Human SNU-C5 colorectal cancer cells infected with engineered enteropathogenic E. coli strains, with or without IFNγ priming [1-146 of 878]

Enteropathogenic E. coli (EPEC) attaches to intestinal epithelial cells and uses a type III secretion system to inject effector proteins. One of these, Tir, sits in the host membrane, where the bacterial adhesin intimin binds and clusters it. Here, SNU-C5 colorectal cancer cells, either untreated or primed with interferon gamma, were left uninfected or infected for 2 h with engineered EPEC strains that carry different reduced sets of effectors, including variants with a Tir mutant (TirAA) and with added EspZ. Both human and bacterial proteins were measured in the same lysates.

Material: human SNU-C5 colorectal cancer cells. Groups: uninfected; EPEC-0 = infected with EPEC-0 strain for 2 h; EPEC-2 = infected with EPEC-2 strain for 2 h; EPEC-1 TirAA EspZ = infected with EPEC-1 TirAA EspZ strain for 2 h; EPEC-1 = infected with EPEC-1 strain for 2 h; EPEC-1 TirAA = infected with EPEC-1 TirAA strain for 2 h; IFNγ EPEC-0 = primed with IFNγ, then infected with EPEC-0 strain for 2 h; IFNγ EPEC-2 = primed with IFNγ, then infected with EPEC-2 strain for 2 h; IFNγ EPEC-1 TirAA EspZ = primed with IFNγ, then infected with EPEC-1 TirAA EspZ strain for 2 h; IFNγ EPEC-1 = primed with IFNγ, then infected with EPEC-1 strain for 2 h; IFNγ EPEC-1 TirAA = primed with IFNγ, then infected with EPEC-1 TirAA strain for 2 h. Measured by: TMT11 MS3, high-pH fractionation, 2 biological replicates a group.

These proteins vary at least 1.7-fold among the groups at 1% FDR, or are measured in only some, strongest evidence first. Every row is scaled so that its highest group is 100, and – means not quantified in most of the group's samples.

Gene name	Protein	Matched species	uninfected	EPEC-0	EPEC-2	EPEC-1 TirAA EspZ	EPEC-1	EPEC-1 TirAA	IFNγ EPEC-0	IFNγ EPEC-2	IFNγ EPEC-1 TirAA EspZ	IFNγ EPEC-1	IFNγ EPEC-1 TirAA
HLA-DRA	HLA class II histocompatibility antigen, DR alpha chain	Homo sapiens	<1	<1	<1	<1	3	2	84	84	89	92	100
CXCL2	C-X-C motif chemokine 2	Homo sapiens	1	52	44	80	74	72	71	57	83	100	89
CXCL3	C-X-C motif chemokine 3	Homo sapiens	2	62	60	92	82	82	85	74	94	100	97
CD74	HLA class II histocompatibility antigen gamma chain	Homo sapiens	8	8	7	6	10	9	95	93	99	98	100
oxc	Oxalyl-CoA decarboxylase	Escherichia coli	–	4	10	100	43	74	6	7	57	28	42
yfdX	Protein YfdX	Escherichia coli	–	3	9	100	37	64	6	7	55	27	38
IFIT3	Interferon-induced protein with tetratricopeptide repeats 3	Homo sapiens	9	10	9	10	12	10	100	94	92	99	88
TAP1	Antigen peptide transporter 1	Homo sapiens	16	16	15	15	19	17	94	93	96	100	98
fliC	Flagellin	Escherichia coli	–	7	32	37	57	100	10	25	34	54	99
NMI	N-myc-interactor	Homo sapiens	17	17	16	15	17	16	100	98	93	97	89
phoA	Alkaline phosphatase	Escherichia coli	–	8	20	100	31	56	15	19	66	31	43
STAT1	Signal transducer and activator of transcription 1-alpha/beta	Homo sapiens	17	17	16	16	18	17	100	95	92	91	87
CTSS	Cathepsin S	Homo sapiens	6	5	4	4	5	7	93	92	97	99	100
TAP2	Antigen peptide transporter 2	Homo sapiens	20	21	19	19	23	21	100	93	95	98	99
mdh	Malate dehydrogenase	Escherichia coli	–	13	50	100	64	76	14	37	90	53	81
IRF1	Interferon regulatory factor 1	Homo sapiens	8	24	25	31	29	27	100	89	90	89	73
pstS	Phosphate-binding protein PstS	Escherichia coli	–	10	34	100	46	68	13	30	76	44	59
WARS1	Tryptophan--tRNA ligase, cytoplasmic	Homo sapiens	15	15	14	14	16	15	100	95	91	92	89
malE	Maltose/maltodextrin-binding periplasmic protein	Escherichia coli	–	13	51	50	76	80	13	42	52	63	100
GBP1	Guanylate-binding protein 1	Homo sapiens	5	5	8	7	10	11	99	100	96	99	92
IL32	Interleukin-32	Homo sapiens	13	16	13	17	16	14	100	89	94	94	91
DTX3L	E3 ubiquitin-protein ligase DTX3L	Homo sapiens	24	24	23	22	23	23	100	97	95	96	93
CXCL1	Growth-regulated alpha protein	Homo sapiens	4	69	69	94	77	79	88	80	88	100	92
MX1	Interferon-induced GTP-binding protein Mx1	Homo sapiens	12	11	8	10	12	10	93	92	90	100	87
ygiM	Uncharacterized protein YgiM	Escherichia coli	–	13	65	61	82	100	17	53	60	73	97
yegR	Uncharacterized protein YegR	Escherichia coli	–	5	13	100	41	73	9	11	61	33	48
degP	Periplasmic serine endoprotease DegP	Escherichia coli	–	14	62	66	82	100	18	55	63	72	97
UBE2L6	Ubiquitin/ISG15-conjugating enzyme E2 L6	Homo sapiens	16	16	16	15	15	16	100	94	92	92	88
trpA	Tryptophan synthase alpha chain	Escherichia coli	–	14	45	76	67	100	14	36	65	59	85
secG	Protein-export membrane protein SecG	Escherichia coli	–	16	65	82	83	100	19	57	79	72	98
katG	Catalase-peroxidase	Escherichia coli	–	14	56	100	65	73	17	48	91	57	75
nadE	NH(3)-dependent NAD(+) synthetase	Escherichia coli	–	15	68	65	75	95	19	59	60	67	100
deoB	Phosphopentomutase	Escherichia coli	–	16	63	76	83	100	20	57	74	71	100
bcp	Peroxiredoxin Bcp	Escherichia coli	–	16	69	71	81	100	19	58	65	70	98
bamC	Outer membrane protein assembly factor BamC	Escherichia coli	–	16	63	70	84	97	18	55	68	73	100
nfsB	Oxygen-insensitive NAD(P)H nitroreductase	Escherichia coli	–	17	64	64	80	100	19	55	63	71	100
sucA	2-oxoglutarate dehydrogenase E1 component	Escherichia coli	–	16	65	100	84	93	18	55	90	73	93
rpsU	Small ribosomal subunit protein bS21	Escherichia coli	–	17	59	76	73	100	18	52	66	64	96
hscA	Chaperone protein HscA	Escherichia coli	–	16	67	79	82	100	19	57	76	75	97
tdh	L-threonine 3-dehydrogenase	Escherichia coli	–	17	75	93	80	100	18	61	87	73	98
PARP14	Protein mono-ADP-ribosyltransferase PARP14	Homo sapiens	24	24	22	22	24	23	100	97	95	98	91
aceF	Dihydrolipoyllysine-residue acetyltransferase component of pyruvate dehydrogenase complex	Escherichia coli	–	16	62	83	84	100	17	48	75	69	88
yoaB	RutC family protein YoaB	Escherichia coli	–	16	65	65	78	90	18	53	65	69	100
apt	Adenine phosphoribosyltransferase	Escherichia coli	–	16	64	99	81	97	18	55	91	70	100
dnaK	Chaperone protein DnaK	Escherichia coli	–	15	68	86	82	100	19	59	81	72	100
hns	DNA-binding protein H-NS	Escherichia coli	–	16	65	78	80	100	18	55	74	72	98
rpmA	Large ribosomal subunit protein bL27	Escherichia coli	–	17	69	90	84	100	20	58	81	72	97
PSMB10	Proteasome subunit beta type-10	Homo sapiens	13	13	11	11	15	12	100	97	89	93	84
tpx	Thiol peroxidase	Escherichia coli	–	16	65	94	92	99	20	56	84	78	100
cspE	Cold shock-like protein CspE	Escherichia coli	–	16	63	88	83	100	19	53	79	68	97
frc	Formyl-CoA:oxalate CoA-transferase	Escherichia coli	–	6	13	100	51	81	9	12	56	35	49
selD	Selenide, water dikinase	Escherichia coli	–	16	56	70	84	100	19	52	66	71	96
rpsF	Small ribosomal subunit protein bS6	Escherichia coli	–	17	69	89	84	100	19	58	82	71	93
maeB	NADP-dependent malic enzyme	Escherichia coli	–	16	61	82	88	100	19	53	77	75	95
skp	Chaperone protein Skp	Escherichia coli	–	17	67	80	83	97	18	54	72	77	100
aspC	Aspartate aminotransferase	Escherichia coli	–	17	65	62	83	100	19	56	56	72	100
modA	Molybdate-binding protein ModA	Escherichia coli	–	15	54	64	66	100	18	50	60	58	97
orn	Oligoribonuclease	Escherichia coli	–	16	68	68	80	98	18	59	65	71	100
rplE	Large ribosomal subunit protein uL5	Escherichia coli	–	17	68	92	84	100	20	57	83	74	98
PARP9	Protein mono-ADP-ribosyltransferase PARP9	Homo sapiens	19	20	18	18	20	18	100	96	96	98	92
groEL	Chaperonin GroEL	Escherichia coli	–	16	72	91	83	100	20	61	83	74	100
ribC	Riboflavin synthase	Escherichia coli	–	17	68	74	80	98	22	58	67	74	100
deoD	Purine nucleoside phosphorylase DeoD-type	Escherichia coli	–	17	64	79	83	100	18	55	75	73	98
ftsH	ATP-dependent zinc metalloprotease FtsH	Escherichia coli	–	18	68	87	83	100	20	59	82	75	99
rplN	Large ribosomal subunit protein uL14	Escherichia coli	–	17	68	93	83	100	19	56	82	74	99
rpsR	Small ribosomal subunit protein bS18	Escherichia coli	–	18	71	93	85	100	19	56	84	73	95
pykA	Pyruvate kinase II	Escherichia coli	–	17	69	71	78	99	19	61	67	67	100
rplJ	Large ribosomal subunit protein uL10	Escherichia coli	–	16	67	88	84	100	20	57	81	71	96
pepB	Peptidase B	Escherichia coli	–	17	69	75	82	98	19	59	69	67	100
sppA	Protease 4	Escherichia coli	–	21	66	78	82	100	19	52	73	75	94
talB	Transaldolase B	Escherichia coli	–	17	68	81	84	100	20	59	75	71	100
ICAM1	Intercellular adhesion molecule 1	Homo sapiens	19	20	21	22	24	24	87	85	90	94	100
aceE	Pyruvate dehydrogenase E1 component	Escherichia coli	–	18	64	85	83	100	18	49	75	70	89
slyD	FKBP-type peptidyl-prolyl cis-trans isomerase SlyD	Escherichia coli	–	20	67	79	81	98	18	59	76	73	100
iscU	Iron-sulfur cluster assembly scaffold protein IscU	Escherichia coli	–	18	65	76	77	100	19	55	71	69	93
upp	Uracil phosphoribosyltransferase	Escherichia coli	–	17	64	77	85	99	19	53	73	75	100
dppA	Dipeptide-binding protein	Escherichia coli	–	15	65	43	73	99	17	55	42	63	100
ridA	2-iminobutanoate/2-iminopropanoate deaminase	Escherichia coli	–	17	68	74	76	95	19	58	69	70	100
gstA	Glutathione S-transferase GstA	Escherichia coli	–	15	47	63	82	91	17	41	60	74	100
prfB	Peptide chain release factor RF2	Escherichia coli	–	17	65	85	80	100	19	54	78	71	95
serS	Serine--tRNA ligase	Escherichia coli	–	17	64	79	84	100	19	55	72	74	97
grpE	Protein GrpE	Escherichia coli	–	18	72	84	81	100	20	60	76	72	98
phoU	Phosphate-specific transport system accessory protein PhoU	Escherichia coli	–	13	46	100	60	87	16	40	80	59	81
hupA	DNA-binding protein HU-alpha	Escherichia coli	–	18	70	81	83	97	20	58	75	72	100
ppa	Inorganic pyrophosphatase	Escherichia coli	–	17	67	76	81	97	19	58	73	70	100
rpoB	DNA-directed RNA polymerase subunit beta	Escherichia coli	–	17	68	91	82	100	20	57	83	71	94
ptsH	Phosphocarrier protein HPr	Escherichia coli	–	16	66	73	79	100	20	61	68	68	100
leuS	Leucine--tRNA ligase	Escherichia coli	–	18	67	79	84	100	19	57	70	73	96
fusA	Elongation factor G	Escherichia coli	–	17	67	92	81	100	20	53	81	71	93
waaY	Lipopolysaccharide core heptose(II) kinase WaaY	Escherichia coli	–	19	71	88	72	100	18	55	86	69	92
ileS	Isoleucine--tRNA ligase	Escherichia coli	–	17	67	80	81	100	19	56	72	71	97
metQ	D-methionine-binding lipoprotein MetQ	Escherichia coli	–	15	58	76	91	100	21	56	70	71	91
pnp	Polyribonucleotide nucleotidyltransferase	Escherichia coli	–	17	68	88	84	100	20	57	80	72	97
secA	Protein translocase subunit SecA	Escherichia coli	–	16	63	77	80	100	19	54	70	69	94
pflB	Formate acetyltransferase 1	Escherichia coli	–	16	69	57	70	96	18	58	57	60	100
glmS	Glutamine--fructose-6-phosphate aminotransferase [isomerizing]	Escherichia coli	–	18	64	70	81	100	21	59	67	70	98
icd	Isocitrate dehydrogenase [NADP]	Escherichia coli	–	18	66	97	91	100	19	53	86	76	99
gapA	Glyceraldehyde-3-phosphate dehydrogenase A	Escherichia coli	–	17	69	65	78	100	20	58	59	65	89
TAPBP	Tapasin	Homo sapiens	27	27	25	24	30	29	89	84	91	89	100
aroA	3-phosphoshikimate 1-carboxyvinyltransferase	Escherichia coli	–	16	66	64	84	100	19	56	59	77	100
can	Carbonic anhydrase 2	Escherichia coli	–	17	63	80	80	100	18	55	72	70	95
ybhC	Putative acyl-CoA thioester hydrolase YbhC	Escherichia coli	–	15	63	81	80	95	17	56	76	76	100
lptB	Lipopolysaccharide export system ATP-binding protein LptB	Escherichia coli	–	15	67	84	84	100	19	59	78	70	93
proQ	RNA chaperone ProQ	Escherichia coli	–	15	64	86	82	100	19	55	77	68	97
rpsO	Small ribosomal subunit protein uS15	Escherichia coli	–	17	68	90	83	100	20	59	84	71	99
ucpA	Oxidoreductase UcpA	Escherichia coli	–	14	51	71	94	98	14	45	70	83	100
rpsT	Small ribosomal subunit protein bS20	Escherichia coli	–	18	70	92	82	100	21	57	81	70	93
rplU	Large ribosomal subunit protein bL21	Escherichia coli	–	18	74	97	86	100	20	58	86	74	99
lysS	Lysine--tRNA ligase	Escherichia coli	–	17	66	86	83	100	20	56	78	72	96
ahpF	Alkyl hydroperoxide reductase subunit F	Escherichia coli	–	18	65	66	80	99	20	57	61	70	100
entE	Enterobactin synthase component E	Escherichia coli	–	15	59	63	78	100	19	53	59	69	94
fepB	Ferric enterobactin-binding periplasmic protein FepB	Escherichia coli	–	14	65	69	81	98	21	55	68	74	100
hpt	Hypoxanthine phosphoribosyltransferase	Escherichia coli	–	18	69	93	78	100	22	61	86	77	96
hslV	ATP-dependent protease subunit HslV	Escherichia coli	–	18	64	88	85	100	22	59	84	71	89
pta	Phosphate acetyltransferase	Escherichia coli	–	17	68	89	81	100	20	56	80	72	97
thyA	Thymidylate synthase	Escherichia coli	–	18	68	78	82	100	20	57	73	71	95
hldD	ADP-L-glycero-D-manno-heptose-6-epimerase	Escherichia coli	–	18	68	79	80	100	21	59	75	70	98
maeA	NAD-dependent malic enzyme	Escherichia coli	–	18	61	75	81	96	19	51	69	75	100
glpD	Aerobic glycerol-3-phosphate dehydrogenase	Escherichia coli	–	18	69	94	85	100	21	58	85	77	97
rcsF	Outer membrane lipoprotein RcsF	Escherichia coli	–	20	67	73	80	100	18	60	68	71	99
lrp	Leucine-responsive regulatory protein	Escherichia coli	–	16	69	76	83	99	17	56	68	71	100
lepB	Signal peptidase I	Escherichia coli	–	16	68	86	82	100	20	55	77	71	94
atpD	ATP synthase subunit beta	Escherichia coli	–	18	69	86	86	100	21	58	80	75	96
adhE	Bifunctional aldehyde-alcohol dehydrogenase AdhE	Escherichia coli	–	16	70	53	71	96	19	62	52	64	100
rpoZ	DNA-directed RNA polymerase subunit omega	Escherichia coli	–	16	66	88	83	100	19	58	83	73	99
glmM	Phosphoglucosamine mutase	Escherichia coli	–	18	67	85	84	100	19	60	79	74	98
ispB	Octaprenyl diphosphate synthase	Escherichia coli	–	18	68	77	88	95	21	58	73	70	100
trxA	Thioredoxin 1	Escherichia coli	–	18	70	82	81	100	19	61	75	66	97
rplS	Large ribosomal subunit protein bL19	Escherichia coli	–	18	66	85	83	100	20	57	80	70	92
codA	Cytosine deaminase	Escherichia coli	–	16	66	90	83	100	20	60	81	70	96
hslU	ATP-dependent protease ATPase subunit HslU	Escherichia coli	–	17	71	100	80	95	20	58	86	71	93
accD	Acetyl-coenzyme A carboxylase carboxyl transferase subunit beta	Escherichia coli	–	17	72	85	82	100	20	61	76	75	99
purF	Amidophosphoribosyltransferase	Escherichia coli	–	19	70	88	83	100	20	59	81	71	96
fbaA	Fructose-bisphosphate aldolase class 2	Escherichia coli	–	17	69	61	74	96	20	61	60	65	100
eptC	Phosphoethanolamine transferase EptC	Escherichia coli	–	19	65	87	85	100	20	50	79	77	94
rpsN	Small ribosomal subunit protein uS14	Escherichia coli	–	16	68	90	82	100	19	57	76	69	96
gpmI	2,3-bisphosphoglycerate-independent phosphoglycerate mutase	Escherichia coli	–	16	69	71	77	100	20	62	68	70	96
pckA	Phosphoenolpyruvate carboxykinase (ATP)	Escherichia coli	–	17	63	82	84	94	19	51	77	75	100
hflX	GTPase HflX	Escherichia coli	–	19	65	76	76	100	22	51	72	65	86
dsbC	Thiol:disulfide interchange protein DsbC	Escherichia coli	–	18	68	76	85	99	20	58	73	78	100
ilvC	Ketol-acid reductoisomerase (NADP(+))	Escherichia coli	–	18	50	62	86	100	18	41	55	70	88
tolC	Outer membrane protein TolC	Escherichia coli	–	19	65	70	86	97	20	56	70	75	100
prlC	Oligopeptidase A	Escherichia coli	–	16	70	77	85	100	19	60	72	74	99
ackA	Acetate kinase	Escherichia coli	–	17	67	71	73	100	19	45	79	70	84
tktA	Transketolase 1	Escherichia coli	–	19	69	71	83	100	20	58	66	71	99
yfgM	Ancillary SecYEG translocon subunit	Escherichia coli	–	19	64	82	88	100	21	57	77	76	99

Classic interferon-gamma targets such as HLA-DRA, CD74, STAT1, TAP1, TAP2 and GBP1 stay low in unprimed cells and are high in every primed group whatever the strain. The chemokines CXCL1, CXCL2 and CXCL3 are much higher in every infected group, primed or unprimed, than in uninfected cells. E. coli proteins are not detected in uninfected cells and are low after EPEC-0 infection. Their levels therefore largely reflect how many bacteria stayed attached to the cells, not changes in host protein content.